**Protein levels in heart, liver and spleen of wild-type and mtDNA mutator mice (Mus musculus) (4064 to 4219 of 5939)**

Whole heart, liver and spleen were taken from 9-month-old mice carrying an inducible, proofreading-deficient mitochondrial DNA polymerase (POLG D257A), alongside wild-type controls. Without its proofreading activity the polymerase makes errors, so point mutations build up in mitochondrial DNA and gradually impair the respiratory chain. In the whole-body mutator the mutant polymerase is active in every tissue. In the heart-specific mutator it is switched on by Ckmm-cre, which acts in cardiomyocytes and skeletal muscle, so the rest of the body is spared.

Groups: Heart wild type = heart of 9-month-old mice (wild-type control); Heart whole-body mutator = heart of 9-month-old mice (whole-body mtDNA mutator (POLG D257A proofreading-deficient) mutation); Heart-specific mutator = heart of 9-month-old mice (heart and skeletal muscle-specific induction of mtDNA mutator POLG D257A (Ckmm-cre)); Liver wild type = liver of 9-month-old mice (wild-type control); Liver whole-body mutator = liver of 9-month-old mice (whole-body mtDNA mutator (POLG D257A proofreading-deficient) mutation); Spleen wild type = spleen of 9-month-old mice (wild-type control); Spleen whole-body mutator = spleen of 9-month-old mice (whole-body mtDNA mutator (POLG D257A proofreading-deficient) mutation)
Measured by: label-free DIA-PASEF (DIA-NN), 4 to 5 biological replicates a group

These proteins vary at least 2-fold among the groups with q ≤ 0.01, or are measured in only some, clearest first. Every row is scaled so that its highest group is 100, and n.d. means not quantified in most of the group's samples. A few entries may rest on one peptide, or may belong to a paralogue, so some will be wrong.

gene,accession,description,Heart wild type,Heart whole-body mutator,Heart-specific mutator,Liver wild type,Liver whole-body mutator,Spleen wild type,Spleen whole-body mutator
Pik3r4,Q8VD65,Phosphoinositide 3-kinase regulatory subunit 4,45,50,50,77,71,100,82
Itpkb,B2RXC2,Kinase,100,99,82,52,39,87,84
Igfbp2,P47877,Insulin-like growth factor-binding protein 2,n.d.,n.d.,n.d.,42,100,n.d.,20
Serf2,P84102,Small EDRK-rich factor 2,n.d.,n.d.,n.d.,38,21,100,47
Ccnb1,P24860,G2/mitotic-specific cyclin-B1,n.d.,n.d.,n.d.,n.d.,n.d.,24,100
Wdr73,Q9CWR1,Integrator complex assembly factor WDR73,43,44,41,77,77,84,100
Mettl17,Q3U2U7,"Ribosome assembly protein METTL17, mitochondrial",85,96,100,64,87,40,47
Arhgap27,A2AB59,Rho GTPase-activating protein 27,64,66,69,35,37,100,79
Dcun1d5,Q9CXV9,DCN1-like protein 5,42,51,n.d.,100,91,97,97
Extl1,Q9JKV7,Exostosin-like 1,n.d.,68,100,n.d.,n.d.,21,n.d.
Scyl3,Q9DBQ7,Protein-associating with the carboxyl-terminal domain of ezrin,n.d.,31,n.d.,100,85,85,87
Ier3ip1,Q9CR20,Immediate early response 3-interacting protein 1,55,48,55,98,100,43,50
Bptf,E9Q6A7,Bromodomain PHD finger transcription factor,76,65,92,35,31,100,83
Ppp3r1,Q63810,Calcineurin subunit B type 1,88,100,84,39,38,100,85
Pnpla2,Q8BJ56,Patatin-like phospholipase domain-containing protein 2,67,100,67,33,36,39,55
Baiap2l1,Q9DBJ3,BAR/IMD domain-containing adapter protein 2-like 1,40,29,43,94,100,38,n.d.
Ap1g1,P22892,AP-1 complex subunit gamma-1,49,53,49,97,100,75,66
Cox18,Q8VC74,"Cytochrome c oxidase assembly protein COX18, mitochondrial",100,90,79,61,49,n.d.,40
Matn2,O08746,Matrilin-2,n.d.,100,80,n.d.,n.d.,33,48
Amdhd2,Q8JZV7,N-acetylglucosamine-6-phosphate deacetylase,47,53,47,100,95,88,97
Serping1,P97290,Plasma protease C1 inhibitor,94,84,98,92,100,59,47
Erc1,Q99MI1,ELKS/Rab6-interacting/CAST family member 1,76,72,71,100,84,36,34
Ap2s1,P62743,AP-2 complex subunit sigma,52,53,45,89,100,54,73
Pes1,Q9EQ61,Pescadillo homolog,n.d.,29,31,46,47,68,100
Nck2,O55033,Cytoplasmic protein NCK2,46,50,41,34,34,66,100
Psmb1,O09061,Proteasome subunit beta type-1,52,49,51,100,99,81,74
Apbb2,Q9DBR4,Amyloid beta precursor protein binding family B member 2,89,96,100,34,38,35,26
Ube2m,P61082,NEDD8-conjugating enzyme Ubc12,99,100,99,48,50,77,79
Lims1,Q99JW4,LIM and senescent cell antigen-like-containing domain protein 1,94,100,78,39,47,63,84
Bst1,Q64277,ADP-ribosyl cyclase/cyclic ADP-ribose hydrolase 2,n.d.,36,n.d.,35,20,100,40
Dnajc16,Q80TN4,DnaJ homolog subfamily C member 16,77,70,100,66,65,37,41
C6,E9Q6D8,Complement component C6,100,61,77,94,55,34,22
Plcb1,Q9Z1B3,"1-phosphatidylinositol 4,5-bisphosphate phosphodiesterase beta-1",78,94,80,100,94,39,44
Rfc2,Q9WUK4,Replication factor C subunit 2,n.d.,n.d.,n.d.,34,38,75,100
Usp7,Q6A4J8,Ubiquitin carboxyl-terminal hydrolase 7,49,47,52,57,57,93,100
Gnpda2,Q9CRC9,Glucosamine-6-phosphate deaminase 2,74,100,94,49,37,59,60
Dynll2,Q9D0M5,"Dynein light chain 2, cytoplasmic",100,83,74,66,64,47,39
Cdk13,Q69ZA1,Cyclin-dependent kinase 13,n.d.,41,49,59,61,100,88
Chmp1b1,Q99LU0,Charged multivesicular body protein 1B1,50,42,50,61,64,100,73
Adissp,Q9D1K7,Adipose-secreted signaling protein,68,81,73,34,36,100,76
Ggh,Q9Z0L8,Gamma-glutamyl hydrolase,33,32,41,62,59,100,77
Tfeb,Q9R210,Transcription factor EB,57,50,52,39,32,100,52
Ankrd46,Q8BTZ5,Ankyrin repeat domain-containing protein 46,n.d.,n.d.,100,67,60,31,30
Pspc1,Q8R326,Paraspeckle component 1,54,50,52,43,47,97,100
Eri3,Q8C460,ERI1 exoribonuclease 3,90,91,100,44,52,47,55
Ap3s2,Q8BSZ2,AP-3 complex subunit sigma-2,100,93,93,40,45,84,57
Tmx3,Q8BXZ1,Protein disulfide-isomerase TMX3,74,75,70,46,53,100,85
Q9CWU4,Q9CWU4,UPF0690 protein C1orf52 homolog,97,75,75,27,26,100,77
Abi1,Q8CBW3,Abl interactor 1,41,43,42,54,52,100,86
Leo1,Q5XJE5,RNA polymerase-associated protein LEO1,42,37,40,68,61,100,93
Psmb3,Q9R1P1,Proteasome subunit beta type-3,51,49,53,100,96,63,66
St3gal4,Q91Y74,"CMP-N-acetylneuraminate-beta-galactosamide-alpha-2,3-sialyltransferase 4",n.d.,n.d.,n.d.,79,100,28,44
Snx3,O70492,Sorting nexin-3,50,62,49,85,91,100,100
Vps26a,P40336,Vacuolar protein sorting-associated protein 26A,72,100,72,58,57,49,45
Nup133,Q8R0G9,Nuclear pore complex protein Nup133,46,47,51,58,63,86,100
Cd4,P06332,T-cell surface glycoprotein CD4,n.d.,n.d.,n.d.,n.d.,n.d.,100,19
Bacc1,Q9DCT6,BPTF-associated chromatin complex component 1,34,36,37,41,34,100,79
Lamp2,P17047,Lysosome-associated membrane glycoprotein 2,26,39,33,100,80,44,45
Cdk11b,P24788,Cyclin-dependent kinase 11B,33,38,46,53,48,100,86
Dhps,Q3TXU5,Deoxyhypusine synthase,100,63,82,42,38,45,57
Hycc1,Q6P9N1,Hyccin,89,90,100,45,48,73,68
Cetn3,O35648,Centrin-3,40,47,42,39,36,100,96
Qsox1,Q8BND5,Sulfhydryl oxidase 1,78,100,73,44,56,44,58
Igkv1-117,A0A140T8M0,Immunoglobulin kappa variable 1-117,51,59,87,39,33,100,32
Dnaja2,Q9QYJ0,DnaJ homolog subfamily A member 2,100,95,97,74,59,48,50
Vamp8,O70404,Vesicle-associated membrane protein 8,34,38,32,76,84,82,100
Dnajb4,Q9D832,DnaJ homolog subfamily B member 4,99,84,100,50,49,57,76
Stk3,Q9JI10,Serine/threonine-protein kinase 3,40,44,49,55,57,96,100
Hpcal1,P62748,Hippocalcin-like protein 1,38,47,38,48,49,100,86
Q9D937,Q9D937,Uncharacterized protein C11orf98 homolog,n.d.,n.d.,n.d.,33,32,100,73
Sacs,Q9JLC8,Sacsin,88,57,100,n.d.,n.d.,27,38
Lck,P06240,Proto-oncogene tyrosine-protein kinase LCK,n.d.,n.d.,n.d.,n.d.,n.d.,100,29
Ccnyl1,D3YUJ3,Cyclin-Y-like protein 1,100,92,89,n.d.,48,40,32
Itih5,Q8BJD1,Inter-alpha-trypsin inhibitor heavy chain H5,100,93,91,42,35,39,40
Ppie,Q9QZH3,Peptidyl-prolyl cis-trans isomerase E,53,49,53,42,42,100,94
Myo9b,Q9QY06,Unconventional myosin-IXb,34,41,42,46,49,100,96
Rbm15,Q0VBL3,RNA-binding protein 15,47,41,47,69,64,100,90
Mcrip1,Q3UGS4,Mapk-regulated corepressor-interacting protein 1,41,44,30,33,43,100,88
LC,A0A0B6VQ20,MAb 31C6 light chain,n.d.,28,31,30,16,100,21
Nifk,Q91VE6,MKI67 FHA domain-interacting nucleolar phosphoprotein,n.d.,n.d.,n.d.,46,47,74,100
Cdkn2aip,Q8BI72,CDKN2A-interacting protein,44,39,49,80,78,100,66
Patj,Q63ZW7,InaD-like protein,n.d.,n.d.,n.d.,100,83,42,30
Wapl,Q65Z40,Wings apart-like protein homolog,32,29,25,43,45,65,100
Mst1,P26928,Hepatocyte growth factor-like protein,85,78,79,98,100,35,40
Eed,Q921E6,Polycomb protein EED,52,31,19,39,47,100,89
Tdo2,P48776,"Tryptophan 2,3-dioxygenase",n.d.,n.d.,n.d.,100,73,11,n.d.
Abhd16a,Q9Z1Q2,Phosphatidylserine lipase ABHD16A,90,90,100,64,64,40,55
Fgd5,B7ZNX9,Fgd5 protein,96,85,100,34,38,96,84
Ndufa4l2,Q4FZG9,NADH dehydrogenase [ubiquinone] 1 alpha subcomplex subunit 4-like 2,87,100,76,n.d.,44,36,35
Zfyve21,Q8VCM3,Zinc finger FYVE domain-containing protein 21,n.d.,58,n.d.,100,92,32,31
Surf6,P70279,Surfeit locus protein 6,35,40,37,46,41,100,84
Pitpna,P53810,Phosphatidylinositol transfer protein alpha isoform,57,59,58,45,52,100,65
Ormdl3,Q9CPZ6,ORM1-like protein 3,n.d.,n.d.,n.d.,100,92,41,41
B4galt1,P15535,"Beta-1,4-galactosyltransferase 1",46,47,41,84,66,86,100
Snx20,Q9D2Y5,Sorting nexin-20,n.d.,n.d.,n.d.,16,n.d.,100,60
Pomt1,Q8R2R1,Protein O-mannosyl-transferase 1,n.d.,65,84,100,81,32,40
Letmd1,Q924L1,LETM1 domain-containing protein 1,44,54,52,81,100,42,68
Psmf1,Q8BHL8,Proteasome inhibitor PI31 subunit,48,50,46,55,44,82,100
Ppp3cb,P48453,Serine/threonine-protein phosphatase 2B catalytic subunit beta isoform,77,81,93,46,42,100,80
Map2k6,P70236,Dual specificity mitogen-activated protein kinase kinase 6,85,73,83,57,38,100,63
Agpat5,Q9D1E8,1-acyl-sn-glycerol-3-phosphate acyltransferase epsilon,87,90,100,55,78,28,55
Exosc4,Q921I9,Exosome complex component RRP41,31,43,41,64,63,96,100
Dhx38,Q80X98,Pre-mRNA-splicing factor ATP-dependent RNA helicase PRP16,43,46,41,55,51,100,99
Dmxl1,Q6PNC0,DmX-like protein 1,92,84,100,47,54,71,66
Pax5,Q02650,Paired box protein Pax-5,n.d.,n.d.,n.d.,n.d.,n.d.,100,23
Nudc,O35685,Nuclear migration protein nudC,45,46,45,59,51,72,100
Cacna1s,Q02789,Voltage-dependent L-type calcium channel subunit alpha-1S,78,100,57,39,37,31,19
Sox6,P40645,Transcription factor SOX-6,n.d.,n.d.,n.d.,34,31,34,100
Phf6,Q9D4J7,PHD finger protein 6,n.d.,n.d.,42,41,29,100,92
Mllt1,Q8CJ76,Leukemia-associated protein MLLT1,n.d.,26,n.d.,35,n.d.,100,96
Pdzk1ip1,Q9CQH0,PDZK1-interacting protein 1,n.d.,n.d.,n.d.,n.d.,25,32,100
Tspan31,Q9CQ88,Tetraspanin-31,n.d.,n.d.,n.d.,87,100,n.d.,26
Eny2,Q9JIX0,Transcription and mRNA export factor ENY2,30,47,51,97,100,77,74
Nle1,Q8VEJ4,Notchless protein homolog 1,n.d.,n.d.,n.d.,27,33,72,100
H2-Ob,A0JNW8,"Histocompatibility 2, O region beta locus",n.d.,n.d.,n.d.,n.d.,n.d.,100,23
Inpp5k,Q8C5L6,Inositol polyphosphate 5-phosphatase K,57,62,56,37,51,87,100
Znf740,Q6NZQ6,Zinc finger protein 740,n.d.,n.d.,n.d.,21,n.d.,100,66
Dnajc17,Q91WT4,DnaJ homolog subfamily C member 17,26,36,31,48,59,87,100
Lipt2,Q9D009,"Octanoyl-[acyl-carrier-protein]:protein N-octanoyltransferase LIPT2, mitochondrial",89,82,100,41,42,n.d.,32
Arhgap42,B2RQE8,Rho GTPase-activating protein 42,n.d.,n.d.,n.d.,100,85,43,41
Apeh,Q8R146,Acylamino-acid-releasing enzyme,58,48,58,100,91,65,72
Gak,Q99KY4,Cyclin-G-associated kinase,46,39,42,83,76,97,100
Rbmxl1,Q91VM5,"RNA binding motif protein, X-linked-like-1",n.d.,n.d.,n.d.,49,43,100,98
Cdc37,Q61081,Hsp90 co-chaperone Cdc37,55,58,57,46,43,72,100
Nat8f5,Q9QXS8,Probable N-acetyltransferase family 8 member 5,n.d.,n.d.,n.d.,100,16,n.d.,n.d.
Tcf3,P15806,Transcription factor E2-alpha,34,n.d.,30,n.d.,n.d.,66,100
Kalrn,A2CG49,Kalirin,55,54,39,36,32,67,100
Ctps2,P70303,CTP synthase 2,43,41,37,42,54,100,65
Celsr3,Q91ZI0,Cadherin EGF LAG seven-pass G-type receptor 3,100,68,94,44,34,80,60
Swi5,Q8K3D3,DNA repair protein SWI5 homolog,39,38,49,42,41,100,71
Hbat1,A8DUV1,Alpha-globin,47,40,56,39,21,100,74
Clint1,Q99KN9,Clathrin interactor 1,36,43,39,71,69,88,100
Mkrn2,Q9ERV1,E3 ubiquitin-protein ligase makorin-2,96,100,98,66,51,55,47
Rbm47,Q91WT8,RNA-binding protein 47,100,n.d.,86,79,64,16,13
Golga4,Q91VW5,Golgin subfamily A member 4,97,96,100,54,50,46,48
Kin,Q8K339,DNA/RNA-binding protein KIN17,n.d.,34,61,37,36,82,100
Gbp5,Q8CFB4,Guanylate-binding protein 5,58,59,62,25,46,100,72
Pmm2,Q9Z2M7,Phosphomannomutase 2,57,55,47,100,81,59,47
Dio1,Q61153,Type I iodothyronine deiodinase,n.d.,n.d.,n.d.,100,27,n.d.,n.d.
Adam23,Q9R1V7,Disintegrin and metalloproteinase domain-containing protein 23,n.d.,100,n.d.,28,37,12,n.d.
Ppm1e,Q80TL0,Protein phosphatase 1E,81,96,100,n.d.,n.d.,30,37
Larp4b,Q6A0A2,La-related protein 4B,49,43,53,82,64,64,100
Ralbp1,Q62172,RalA-binding protein 1,35,36,32,100,74,72,53
Myef2,Q8C854,Myelin expression factor 2,41,48,43,70,73,92,100
Nop16,Q9CPT5,Nucleolar protein 16,23,25,29,53,48,88,100
Pin1,Q9QUR7,Peptidyl-prolyl cis-trans isomerase NIMA-interacting 1,83,100,92,40,44,70,76
Sp3,O70494,Transcription factor Sp3,33,47,45,36,44,100,76
Cab39l,Q9DB16,Calcium-binding protein 39-like,48,51,48,99,100,65,62
Phf10,Q9D8M7,PHD finger protein 10,n.d.,21,26,34,26,67,100
Rasal2,D3YUS5,RAS protein activator like 2,94,74,100,54,56,42,38
Cdc73,Q8JZM7,Parafibromin,51,46,46,74,67,100,99
Lrrc40,Q9CRC8,Leucine-rich repeat-containing protein 40,49,50,51,86,74,77,100
Tspan4,Q9DCK3,Tetraspanin-4,33,46,41,77,100,47,40
Igkv6-32,A0A140T8N9,Immunoglobulin kappa variable 6-32,33,34,55,29,18,100,17
Snx6,Q6P8X1,Sorting nexin-6,48,58,58,65,79,100,85
Mbd1,Q9Z2E2,Methyl-CpG-binding domain protein 1,n.d.,n.d.,39,44,31,100,79